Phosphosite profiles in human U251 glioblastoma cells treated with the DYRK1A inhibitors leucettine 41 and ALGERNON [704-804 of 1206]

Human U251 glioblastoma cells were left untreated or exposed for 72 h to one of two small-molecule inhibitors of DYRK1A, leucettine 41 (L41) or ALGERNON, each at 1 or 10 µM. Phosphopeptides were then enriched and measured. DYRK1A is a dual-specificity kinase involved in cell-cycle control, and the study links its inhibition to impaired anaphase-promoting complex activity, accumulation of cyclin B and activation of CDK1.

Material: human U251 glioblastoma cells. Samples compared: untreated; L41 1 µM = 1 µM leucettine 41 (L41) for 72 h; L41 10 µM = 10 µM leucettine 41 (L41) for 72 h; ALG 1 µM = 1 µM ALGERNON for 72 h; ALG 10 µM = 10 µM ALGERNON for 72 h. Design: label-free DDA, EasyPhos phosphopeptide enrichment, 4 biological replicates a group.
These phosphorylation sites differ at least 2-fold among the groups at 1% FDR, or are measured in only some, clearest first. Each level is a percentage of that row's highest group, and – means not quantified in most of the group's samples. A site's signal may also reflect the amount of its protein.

- PLXNA2 S1633 – Plexin-A2 [O75051]: untreated = 56, L41 1 µM = 100, L41 10 µM = 83, ALG 1 µM = 74, ALG 10 µM = 45
- NES S1175 – Nestin [P48681]: untreated = 100, L41 1 µM = 64, L41 10 µM = 29, ALG 1 µM = 82, ALG 10 µM = 90
- ILRUN S215 – Protein ILRUN [Q9H6K1]: untreated = 46, L41 1 µM = 42, L41 10 µM = 62, ALG 1 µM = 55, ALG 10 µM = 100
- AP1M1 T152 – AP-1 complex subunit mu-1 [Q9BXS5]: untreated = 64, L41 1 µM = 77, L41 10 µM = 100, ALG 1 µM = 38, ALG 10 µM = 28
- PABIR2 S115 and/or S119 – PABIR family member 2 [Q7Z309]: untreated = 50, L41 1 µM = 63, L41 10 µM = 100, ALG 1 µM = 40, ALG 10 µM = 65
- HAUS6 S805 – HAUS augmin-like complex subunit 6 [Q7Z4H7]: untreated = 53, L41 1 µM = 44, L41 10 µM = 67, ALG 1 µM = 70, ALG 10 µM = 100
- SLAIN2 S87 – SLAIN motif-containing protein 2 [Q9P270]: untreated = 91, L41 1 µM = 67, L41 10 µM = 48, ALG 1 µM = 54, ALG 10 µM = 100
- FRMD4A S694 – FERM domain-containing protein 4A [Q9P2Q2]: untreated = 75, L41 1 µM = 46, L41 10 µM = 31, ALG 1 µM = 37, ALG 10 µM = 100
- NHSL3 S858 – NHS-like protein 3 [Q9P206]: untreated = 93, L41 1 µM = 66, L41 10 µM = 36, ALG 1 µM = 100, ALG 10 µM = 77
- DNMBP T617 – Dynamin-binding protein [Q6XZF7]: untreated = 80, L41 1 µM = 45, L41 10 µM = 43, ALG 1 µM = 56, ALG 10 µM = 100
- SCAMP3 S32 – Secretory carrier-associated membrane protein 3 [O14828]: untreated = 55, L41 1 µM = 55, L41 10 µM = 54, ALG 1 µM = 28, ALG 10 µM = 100
- ERF S131 – ETS domain-containing transcription factor ERF [P50548]: untreated = 37, L41 1 µM = 50, L41 10 µM = 100, ALG 1 µM = 43, ALG 10 µM = 31
- TCEAL3 S125 – Transcription elongation factor A protein-like 3 [Q969E4]: untreated = 69, L41 1 µM = 80, L41 10 µM = 100, ALG 1 µM = 67, ALG 10 µM = 38
- PAFAH1B2 S2 – Platelet-activating factor acetylhydrolase IB subunit alpha2 [P68402]: untreated = 58, L41 1 µM = 84, L41 10 µM = 100, ALG 1 µM = 57, ALG 10 µM = 49
- NUP133 S50 – Nuclear pore complex protein Nup133 [Q8WUM0]: untreated = 47, L41 1 µM = 40, L41 10 µM = 45, ALG 1 µM = 49, ALG 10 µM = 100
- EIF4ENIF1 S587 – Eukaryotic translation initiation factor 4E transporter [Q9NRA8]: untreated = 100, L41 1 µM = 69, L41 10 µM = 41, ALG 1 µM = 100, ALG 10 µM = 53
- SCRIB T1342 – Protein scribble homolog [A0A0G2JNZ2]: untreated = 52, L41 1 µM = 46, L41 10 µM = 47, ALG 1 µM = 69, ALG 10 µM = 100
- MAP1A S986 – Microtubule-associated protein 1A [P78559]: untreated = 100, L41 1 µM = 96, L41 10 µM = 63, ALG 1 µM = 99, ALG 10 µM = 48
- DCK S74 – Deoxycytidine kinase [P27707]: untreated = 54, L41 1 µM = 75, L41 10 µM = 100, ALG 1 µM = 53, ALG 10 µM = 45
- PBK T24 – Lymphokine-activated killer T-cell-originated protein kinase [Q96KB5]: untreated = 31, L41 1 µM = 31, L41 10 µM = 49, ALG 1 µM = 40, ALG 10 µM = 100
- RPS28 S23 – Small ribosomal subunit protein eS28 [P62857]: untreated = 67, L41 1 µM = 56, L41 10 µM = 39, ALG 1 µM = 100, ALG 10 µM = 68
- NCL S67 – Nucleolin [P19338]: untreated = 61, L41 1 µM = 48, L41 10 µM = 51, ALG 1 µM = 61, ALG 10 µM = 100
- CCAR2 S124 – Cell cycle and apoptosis regulator protein 2 [Q8N163]: untreated = 51, L41 1 µM = 44, L41 10 µM = 53, ALG 1 µM = 53, ALG 10 µM = 100
- NUP35 T275 – Nucleoporin NUP35 [Q8NFH5]: untreated = 54, L41 1 µM = 44, L41 10 µM = 47, ALG 1 µM = 63, ALG 10 µM = 100
- DDX21 S13 – Nucleolar RNA helicase 2 [Q9NR30]: untreated = 71, L41 1 µM = 45, L41 10 µM = 43, ALG 1 µM = 70, ALG 10 µM = 100
- PCMTD1 S302 – Protein-L-isoaspartate O-methyltransferase domain-containing protein 1 [Q96MG8]: untreated = 100, L41 1 µM = 93, L41 10 µM = 75, ALG 1 µM = 78, ALG 10 µM = 36
- PNKP S114 – Bifunctional polynucleotide phosphatase/kinase [Q96T60]: untreated = 83, L41 1 µM = 100, L41 10 µM = 100, ALG 1 µM = 76, ALG 10 µM = 48
- NOLC1 S538 – Nucleolar and coiled-body phosphoprotein 1 [Q14978]: untreated = 76, L41 1 µM = 53, L41 10 µM = 50, ALG 1 µM = 72, ALG 10 µM = 100
- SRPK2 S10 – SRSF protein kinase 2 [P78362]: untreated = 73, L41 1 µM = 84, L41 10 µM = 100, ALG 1 µM = 82, ALG 10 µM = 40
- WDR77 T5 – Methylosome protein WDR77 [Q9BQA1]: untreated = 100, L41 1 µM = 74, L41 10 µM = 49, ALG 1 µM = 75, ALG 10 µM = 56
- ADD1 S12 – Alpha-adducin [P35611]: untreated = 84, L41 1 µM = 59, L41 10 µM = 47, ALG 1 µM = 100, ALG 10 µM = 100
- ZC3H11A S495 – Zinc finger CCCH domain-containing protein 11A [O75152]: untreated = 50, L41 1 µM = 43, L41 10 µM = 74, ALG 1 µM = 55, ALG 10 µM = 100
- ZNF592 S78 – Zinc finger protein 592 [Q92610]: untreated = 64, L41 1 µM = 56, L41 10 µM = 41, ALG 1 µM = 72, ALG 10 µM = 100
- FOXK2 S428 – Forkhead box protein K2 [Q01167]: untreated = 64, L41 1 µM = 97, L41 10 µM = 100, ALG 1 µM = 78, ALG 10 µM = 29
- CDCA3 S68 – Cell division cycle-associated protein 3 [Q99618]: untreated = 43, L41 1 µM = 52, L41 10 µM = 91, ALG 1 µM = 41, ALG 10 µM = 100
- PRUNE2 S2866 – Protein prune homolog 2 [Q8WUY3]: untreated = 63, L41 1 µM = 86, L41 10 µM = 100, ALG 1 µM = 78, ALG 10 µM = 39
- EIF4B S219 – Eukaryotic translation initiation factor 4B [P23588]: untreated = 56, L41 1 µM = 37, L41 10 µM = 62, ALG 1 µM = 61, ALG 10 µM = 100
- RALGPS2 T361 – Ras-specific guanine nucleotide-releasing factor RalGPS2 [Q86X27]: untreated = 78, L41 1 µM = –, L41 10 µM = 37, ALG 1 µM = 66, ALG 10 µM = 100
- ERRFI1 S461 – ERBB receptor feedback inhibitor 1 [Q9UJM3]: untreated = 41, L41 1 µM = –, L41 10 µM = –, ALG 1 µM = 51, ALG 10 µM = 100
- AKIRIN2 S21 – Akirin-2 [Q53H80]: untreated = 77, L41 1 µM = 57, L41 10 µM = 49, ALG 1 µM = 56, ALG 10 µM = 100
- MAP1A S1329 – Microtubule-associated protein 1A [P78559]: untreated = 48, L41 1 µM = 70, L41 10 µM = 100, ALG 1 µM = 49, ALG 10 µM = 34
- MKI67 T1923 – Proliferation marker protein Ki-67 [P46013]: untreated = 48, L41 1 µM = 39, L41 10 µM = 45, ALG 1 µM = 53, ALG 10 µM = 100
- REPIN1 S329 – DNA-binding protein REPIN1 [Q9BWE0]: untreated = 100, L41 1 µM = 98, L41 10 µM = 87, ALG 1 µM = 86, ALG 10 µM = 46
- NUP35 S66 – Nucleoporin NUP35 [Q8NFH5]: untreated = 41, L41 1 µM = 32, L41 10 µM = 44, ALG 1 µM = 44, ALG 10 µM = 100
- ARHGAP29 S1185 – Rho GTPase-activating protein 29 [Q52LW3]: untreated = –, L41 1 µM = 48, L41 10 µM = 34, ALG 1 µM = 81, ALG 10 µM = 100
- MED1 T1215 – Mediator of RNA polymerase II transcription subunit 1 [Q15648]: untreated = 47, L41 1 µM = 45, L41 10 µM = 57, ALG 1 µM = 56, ALG 10 µM = 100
- ATXN2L S56 – Ataxin-2-like protein [Q8WWM7]: untreated = 46, L41 1 µM = 43, L41 10 µM = 49, ALG 1 µM = 48, ALG 10 µM = 100
- LZTS2 S105 – Leucine zipper putative tumor suppressor 2 [Q9BRK4]: untreated = 37, L41 1 µM = 58, L41 10 µM = 100, ALG 1 µM = 47, ALG 10 µM = 50
- MKI67 S507 and/or T525 – Proliferation marker protein Ki-67 [P46013]: untreated = 44, L41 1 µM = 43, L41 10 µM = 64, ALG 1 µM = 47, ALG 10 µM = 100
- FAM117B S152 – Protein FAM117B [Q6P1L5]: untreated = 100, L41 1 µM = 32, L41 10 µM = –, ALG 1 µM = 57, ALG 10 µM = –
- PSRC1 S65 and/or S70 – Proline/serine-rich coiled-coil protein 1 [Q6PGN9]: untreated = 49, L41 1 µM = 51, L41 10 µM = 78, ALG 1 µM = 55, ALG 10 µM = 100
- ARHGEF40 S262 – Rho guanine nucleotide exchange factor 40 [Q8TER5]: untreated = 66, L41 1 µM = 89, L41 10 µM = 100, ALG 1 µM = 45, ALG 10 µM = 43
- SLAIN2 S433 – SLAIN motif-containing protein 2 [Q9P270]: untreated = 53, L41 1 µM = 73, L41 10 µM = 100, ALG 1 µM = 47, ALG 10 µM = 60
- ARID5B T539 – AT-rich interactive domain-containing protein 5B [Q14865]: untreated = 53, L41 1 µM = 78, L41 10 µM = 100, ALG 1 µM = 60, ALG 10 µM = 44
- TNS3 S866 – Tensin-3 [Q68CZ2]: untreated = 42, L41 1 µM = 34, L41 10 µM = 31, ALG 1 µM = 53, ALG 10 µM = 100
- SRSF4/SRSF5/SRSF6 S113 – Serine/arginine-rich splicing factor 4 [Q08170]: untreated = 51, L41 1 µM = 92, L41 10 µM = 100, ALG 1 µM = 71, ALG 10 µM = 44
- IGF1R T1366 – Tyrosine-protein kinase receptor [P08069]: untreated = 71, L41 1 µM = 44, L41 10 µM = 37, ALG 1 µM = 61, ALG 10 µM = 100
- MAP1A S644 – Microtubule-associated protein 1A [P78559]: untreated = 78, L41 1 µM = 100, L41 10 µM = 75, ALG 1 µM = 67, ALG 10 µM = 40
- CHAMP1 S145 – Chromosome alignment-maintaining phosphoprotein 1 [Q96JM3]: untreated = 83, L41 1 µM = 96, L41 10 µM = 100, ALG 1 µM = 69, ALG 10 µM = 47
- NES S702 – Nestin [P48681]: untreated = 100, L41 1 µM = 67, L41 10 µM = 41, ALG 1 µM = 67, ALG 10 µM = 63
- PDZRN3 S848 – E3 ubiquitin-protein ligase PDZRN3 [Q9UPQ7]: untreated = 97, L41 1 µM = 86, L41 10 µM = 100, ALG 1 µM = 75, ALG 10 µM = 31
- PRC1 S513 – Protein regulator of cytokinesis 1 [O43663]: untreated = 40, L41 1 µM = 50, L41 10 µM = 55, ALG 1 µM = 39, ALG 10 µM = 100
- EXOC7 S250 – Exocyst complex component 7 [Q9UPT5]: untreated = 67, L41 1 µM = 91, L41 10 µM = 100, ALG 1 µM = 66, ALG 10 µM = 46
- RIN1 S333 – Ras and Rab interactor 1 [Q13671]: untreated = 100, L41 1 µM = 97, L41 10 µM = 65, ALG 1 µM = 81, ALG 10 µM = 47
- ZNHIT6 S25 – Box C/D snoRNA protein 1 [Q9NWK9]: untreated = 67, L41 1 µM = 52, L41 10 µM = 48, ALG 1 µM = 75, ALG 10 µM = 100
- KLC1 S524 – Kinesin light chain 1 [Q07866]: untreated = 59, L41 1 µM = 90, L41 10 µM = 100, ALG 1 µM = 48, ALG 10 µM = 65
- RAD18 S471 – E3 ubiquitin-protein ligase RAD18 [Q9NS91]: untreated = 54, L41 1 µM = 44, L41 10 µM = 46, ALG 1 µM = 61, ALG 10 µM = 100
- SP100 S18 – Nuclear autoantigen Sp-100 [P23497]: untreated = 100, L41 1 µM = 83, L41 10 µM = 42, ALG 1 µM = 95, ALG 10 µM = 52
- ZNF768 S90 and/or S97 – Zinc finger protein 768 [Q9H5H4]: untreated = 52, L41 1 µM = 100, L41 10 µM = 98, ALG 1 µM = 56, ALG 10 µM = 46
- WDR62 S1342 – WD repeat-containing protein 62 [O43379]: untreated = 32, L41 1 µM = 42, L41 10 µM = 53, ALG 1 µM = 53, ALG 10 µM = 100
- MINDY1 S441 – Ubiquitin carboxyl-terminal hydrolase MINDY-1 [Q8N5J2]: untreated = 82, L41 1 µM = 82, L41 10 µM = –, ALG 1 µM = 100, ALG 10 µM = 36
- DYNC1LI1 S421 – Cytoplasmic dynein 1 light intermediate chain 1 [Q9Y6G9]: untreated = 53, L41 1 µM = 46, L41 10 µM = 46, ALG 1 µM = 59, ALG 10 µM = 100
- PDS5B S1176 – Sister chromatid cohesion protein PDS5 homolog B [Q9NTI5]: untreated = 42, L41 1 µM = 97, L41 10 µM = 100, ALG 1 µM = 59, ALG 10 µM = 57
- IRS2 S985 – Insulin receptor substrate 2 [Q9Y4H2]: untreated = 38, L41 1 µM = 59, L41 10 µM = 53, ALG 1 µM = 56, ALG 10 µM = 100
- RANBP2 S2805 – E3 SUMO-protein ligase RanBP2 [P49792]: untreated = 61, L41 1 µM = –, L41 10 µM = 32, ALG 1 µM = –, ALG 10 µM = 100
- TJP2 S170 – Tight junction protein 2 [Q9UDY2]: untreated = 69, L41 1 µM = 82, L41 10 µM = 100, ALG 1 µM = 70, ALG 10 µM = 48
- VIM S412 – Vimentin [P08670]: untreated = 56, L41 1 µM = 38, L41 10 µM = 33, ALG 1 µM = 48, ALG 10 µM = 100
- MAP1A S612 – Microtubule-associated protein 1A [P78559]: untreated = 90, L41 1 µM = 100, L41 10 µM = 68, ALG 1 µM = 93, ALG 10 µM = 40
- MKI67 S352 – Proliferation marker protein Ki-67 [P46013]: untreated = 39, L41 1 µM = 40, L41 10 µM = 59, ALG 1 µM = 44, ALG 10 µM = 100
- RGL2 S602 – Ral guanine nucleotide dissociation stimulator-like 2 [O15211]: untreated = 76, L41 1 µM = 100, L41 10 µM = –, ALG 1 µM = 58, ALG 10 µM = 34
- ADD2 S11 – Beta-adducin [P35612]: untreated = 62, L41 1 µM = 59, L41 10 µM = 41, ALG 1 µM = 84, ALG 10 µM = 100
- EFNB2 S260 – Ephrin-B2 [P52799]: untreated = 100, L41 1 µM = 45, L41 10 µM = 36, ALG 1 µM = 94, ALG 10 µM = 75
- DCUN1D5 S9 – DCN1-like protein 5 [Q9BTE7]: untreated = 97, L41 1 µM = 58, L41 10 µM = 47, ALG 1 µM = 80, ALG 10 µM = 100
- NPM1 S243 – Nucleophosmin [P06748]: untreated = 60, L41 1 µM = 45, L41 10 µM = 56, ALG 1 µM = 58, ALG 10 µM = 100
- MIA3 S876 – Transport and Golgi organization protein 1 homolog [Q5JRA6]: untreated = 100, L41 1 µM = 44, L41 10 µM = –, ALG 1 µM = 70, ALG 10 µM = 60
- MAP7D1 S313 – MAP7 domain-containing protein 1 [Q3KQU3]: untreated = 49, L41 1 µM = 79, L41 10 µM = 100, ALG 1 µM = 35, ALG 10 µM = 61
- IRS1 T446 and/or T453 – Insulin receptor substrate 1 [P35568]: untreated = 100, L41 1 µM = 70, L41 10 µM = 35, ALG 1 µM = 97, ALG 10 µM = 99
- TCOF1 T249 – Treacle protein [Q13428]: untreated = 61, L41 1 µM = 32, L41 10 µM = 45, ALG 1 µM = 64, ALG 10 µM = 100
- MAP1A S909 – Microtubule-associated protein 1A [P78559]: untreated = 92, L41 1 µM = 100, L41 10 µM = 62, ALG 1 µM = 96, ALG 10 µM = 49
- KIF13B S1644 – Kinesin-like protein KIF13B [Q9NQT8]: untreated = 70, L41 1 µM = 87, L41 10 µM = 100, ALG 1 µM = 58, ALG 10 µM = 45
- DYNC1LI1 S398 – Cytoplasmic dynein 1 light intermediate chain 1 [Q9Y6G9]: untreated = 57, L41 1 µM = 43, L41 10 µM = 51, ALG 1 µM = 60, ALG 10 µM = 100
- EIF4B S597 – Eukaryotic translation initiation factor 4B [P23588]: untreated = 65, L41 1 µM = 58, L41 10 µM = 41, ALG 1 µM = 66, ALG 10 µM = 100
- ANXA2 S127 – Annexin A2 [P07355]: untreated = 67, L41 1 µM = 64, L41 10 µM = 100, ALG 1 µM = 49, ALG 10 µM = 34
- FZR1 S151 – Fizzy-related protein homolog [Q9UM11]: untreated = 36, L41 1 µM = 41, L41 10 µM = 38, ALG 1 µM = 53, ALG 10 µM = 100
- NES S578 – Nestin [P48681]: untreated = 100, L41 1 µM = 60, L41 10 µM = 42, ALG 1 µM = 96, ALG 10 µM = 72
- NDE1 S306 – Nuclear distribution protein nudE homolog 1 [Q9NXR1]: untreated = 65, L41 1 µM = 65, L41 10 µM = 58, ALG 1 µM = 40, ALG 10 µM = 100
- TTF2 S460 – Transcription termination factor 2 [Q9UNY4]: untreated = 46, L41 1 µM = 41, L41 10 µM = 52, ALG 1 µM = 65, ALG 10 µM = 100
- APBA1 S83 – Amyloid-beta A4 precursor protein-binding family A member 1 [Q02410]: untreated = 77, L41 1 µM = 100, L41 10 µM = 79, ALG 1 µM = 82, ALG 10 µM = 47
- MAP1A S2259 – Microtubule-associated protein 1A [P78559]: untreated = 96, L41 1 µM = 93, L41 10 µM = 100, ALG 1 µM = 72, ALG 10 µM = 40
- TGOLN2 S70 and/or S71 – Trans-Golgi network integral membrane protein 2 [O43493]: untreated = 100, L41 1 µM = 55, L41 10 µM = 37, ALG 1 µM = 89, ALG 10 µM = 72
- NOP58 S514 – Nucleolar protein 58 [Q9Y2X3]: untreated = 66, L41 1 µM = 45, L41 10 µM = 50, ALG 1 µM = 63, ALG 10 µM = 100